Protein levels across stages of human urothelial bladder cancer, from non-invasive low-grade to muscle-invasive

Fresh-frozen bladder tumour tissue from patients was grouped by pathology into three stages: non-invasive low-grade papillary tumours (pTa, G1), tumours invading the lamina propria (T1, G2-G3) and tumours invading the muscle wall or beyond (pT2-T3, G3). Proteins were measured by label-free data-independent LC-MS/MS with ion mobility. Because stage and grade rise together across these groups, differences cannot be assigned to invasion or to grade alone.

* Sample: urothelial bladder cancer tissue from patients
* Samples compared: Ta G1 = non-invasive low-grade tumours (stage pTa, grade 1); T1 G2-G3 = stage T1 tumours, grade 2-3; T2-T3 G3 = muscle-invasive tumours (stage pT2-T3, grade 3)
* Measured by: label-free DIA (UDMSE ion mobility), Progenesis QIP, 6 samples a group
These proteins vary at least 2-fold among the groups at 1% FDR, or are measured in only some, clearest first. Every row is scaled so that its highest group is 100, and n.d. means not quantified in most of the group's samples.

* C8B [P07358]  Ta G1 = 1, T1 G2-G3 = 24, T2-T3 G3 = 100
* CPA3 [P15088]  Ta G1 = 2, T1 G2-G3 = 48, T2-T3 G3 = 100
* NIT1 [Q86X76]  Ta G1 = 3, T1 G2-G3 = 49, T2-T3 G3 = 100
* NNMT [P40261]  Ta G1 = 7, T1 G2-G3 = 23, T2-T3 G3 = 100
* RALA [P11233]  Ta G1 = 10, T1 G2-G3 = 71, T2-T3 G3 = 100
* SNCG [O76070]  Ta G1 = 100, T1 G2-G3 = 4, T2-T3 G3 = 8
* RAB15 [P59190]  Ta G1 = 7, T1 G2-G3 = 63, T2-T3 G3 = 100
* PSMD7 [P51665]  Ta G1 = 14, T1 G2-G3 = 91, T2-T3 G3 = 100
* CCDC180 [Q9P1Z9]  Ta G1 = 100, T1 G2-G3 = 15, T2-T3 G3 = 12
* NXN [Q6DKJ4]  Ta G1 = 10, T1 G2-G3 = 93, T2-T3 G3 = 100
* PPP2R2B [Q00005]  Ta G1 = 8, T1 G2-G3 = 56, T2-T3 G3 = 100
* RAB3C [Q96E17]  Ta G1 = 100, T1 G2-G3 = 17, T2-T3 G3 = 11
* DNPEP [Q9ULA0]  Ta G1 = 16, T1 G2-G3 = 100, T2-T3 G3 = 93
* GOLPH3 [Q9H4A6]  Ta G1 = 10, T1 G2-G3 = 50, T2-T3 G3 = 100
* LARS1 [Q9P2J5]  Ta G1 = 21, T1 G2-G3 = 89, T2-T3 G3 = 100
* IGHV7-4-1 [A0A0J9YVY3]  Ta G1 = 10, T1 G2-G3 = 100, T2-T3 G3 = 78
* LHPP [Q9H008]  Ta G1 = 12, T1 G2-G3 = 53, T2-T3 G3 = 100
* SEC24C [P53992]  Ta G1 = 16, T1 G2-G3 = 100, T2-T3 G3 = 89
* ITGAM [P11215]  Ta G1 = 12, T1 G2-G3 = 72, T2-T3 G3 = 100
* MTHFD1L [Q6UB35]  Ta G1 = 15, T1 G2-G3 = 40, T2-T3 G3 = 100
* RAB3A [P20336]  Ta G1 = 100, T1 G2-G3 = 17, T2-T3 G3 = 13
* DBT [P11182]  Ta G1 = 18, T1 G2-G3 = 89, T2-T3 G3 = 100
* CTNNA2 [P26232]  Ta G1 = 100, T1 G2-G3 = 20, T2-T3 G3 = 21
* HTRA1 [Q92743]  Ta G1 = 17, T1 G2-G3 = 45, T2-T3 G3 = 100
* UBE2N [P61088]  Ta G1 = 18, T1 G2-G3 = 88, T2-T3 G3 = 100
* C6 [P13671]  Ta G1 = 16, T1 G2-G3 = 86, T2-T3 G3 = 100
* RAB39A [Q14964]  Ta G1 = 100, T1 G2-G3 = 24, T2-T3 G3 = 29
* UGT1A5 [P35504]  Ta G1 = 19, T1 G2-G3 = 100, T2-T3 G3 = 94
* DPP9 [Q86TI2]  Ta G1 = 19, T1 G2-G3 = 65, T2-T3 G3 = 100
* RPN2 [P04844]  Ta G1 = 27, T1 G2-G3 = 88, T2-T3 G3 = 100
* PPA2 [Q9H2U2]  Ta G1 = 100, T1 G2-G3 = 34, T2-T3 G3 = 22
* DDX3Y [O15523]  Ta G1 = 25, T1 G2-G3 = 68, T2-T3 G3 = 100
* TYMP [P19971]  Ta G1 = 26, T1 G2-G3 = 59, T2-T3 G3 = 100
* RRAGB/RRAGA [Q5VZM2]  Ta G1 = 28, T1 G2-G3 = 99, T2-T3 G3 = 100
* ETFBKMT [Q8IXQ9]  Ta G1 = 24, T1 G2-G3 = 82, T2-T3 G3 = 100
* NAMPT [P43490]  Ta G1 = 31, T1 G2-G3 = 69, T2-T3 G3 = 100
* HMGB1 [P09429]  Ta G1 = 34, T1 G2-G3 = 83, T2-T3 G3 = 100
* NQO1 [P15559]  Ta G1 = 28, T1 G2-G3 = 61, T2-T3 G3 = 100
* JUP [P14923]  Ta G1 = 32, T1 G2-G3 = 100, T2-T3 G3 = 87
* POLI [Q9UNA4]  Ta G1 = 34, T1 G2-G3 = 44, T2-T3 G3 = 100
* HNRNPDL [O14979]  Ta G1 = 100, T1 G2-G3 = 42, T2-T3 G3 = 30
* RRM2 [P31350]  Ta G1 = 100, T1 G2-G3 = 37, T2-T3 G3 = 45
* GFAP [P14136]  Ta G1 = 100, T1 G2-G3 = 37, T2-T3 G3 = 33
* ADIRF [Q15847]  Ta G1 = 100, T1 G2-G3 = 32, T2-T3 G3 = 35
* NME2 [P22392]  Ta G1 = 37, T1 G2-G3 = 94, T2-T3 G3 = 100
* CROCC [Q5TZA2]  Ta G1 = 100, T1 G2-G3 = 49, T2-T3 G3 = 38
* IPO7 [O95373]  Ta G1 = 34, T1 G2-G3 = 100, T2-T3 G3 = 84
* SURF4 [O15260]  Ta G1 = 35, T1 G2-G3 = 79, T2-T3 G3 = 100
* GMPS [P49915]  Ta G1 = 35, T1 G2-G3 = 73, T2-T3 G3 = 100
* RPL3 [P39023]  Ta G1 = 100, T1 G2-G3 = 64, T2-T3 G3 = 34
* PPP1CC [P36873]  Ta G1 = 39, T1 G2-G3 = 100, T2-T3 G3 = 94
* PPA1 [Q15181]  Ta G1 = 100, T1 G2-G3 = 43, T2-T3 G3 = 48
* LCP1 [P13796]  Ta G1 = 47, T1 G2-G3 = 89, T2-T3 G3 = 100
* STOM [P27105]  Ta G1 = 41, T1 G2-G3 = 83, T2-T3 G3 = 100
* AOC3 [Q16853]  Ta G1 = 100, T1 G2-G3 = 44, T2-T3 G3 = 52
* CNTNAP4 [Q9C0A0]  Ta G1 = 100, T1 G2-G3 = 66, T2-T3 G3 = 42
* AARS1 [P49588]  Ta G1 = 47, T1 G2-G3 = 73, T2-T3 G3 = 100
* RAB14 [P61106]  Ta G1 = 47, T1 G2-G3 = 76, T2-T3 G3 = 100
* NIBAN2 [Q96TA1]  Ta G1 = 100, T1 G2-G3 = 44, T2-T3 G3 = 46
* ADGRF2P [Q8IZF7]  Ta G1 = 100, T1 G2-G3 = 46, T2-T3 G3 = 55
* PSMD14 [O00487]  Ta G1 = 49, T1 G2-G3 = 100, T2-T3 G3 = 92
* GC [P02774]  Ta G1 = 100, T1 G2-G3 = 50, T2-T3 G3 = 58

Nicotinamide N-methyltransferase (NNMT) and the serine protease HTRA1 rise steadily towards muscle-invasive disease, as do the mast-cell protease CPA3 and the myeloid integrin ITGAM, pointing to greater immune infiltration in advanced tumours. In the opposite direction, gamma-synuclein, RAB3A, RAB3C, RAB39A and catenin alpha-2, proteins usually associated with neurons, peak in the low-grade non-invasive tumours. Tumour tissue also carries blood, so plasma proteins such as complement C8B and C6 may partly reflect vascular content.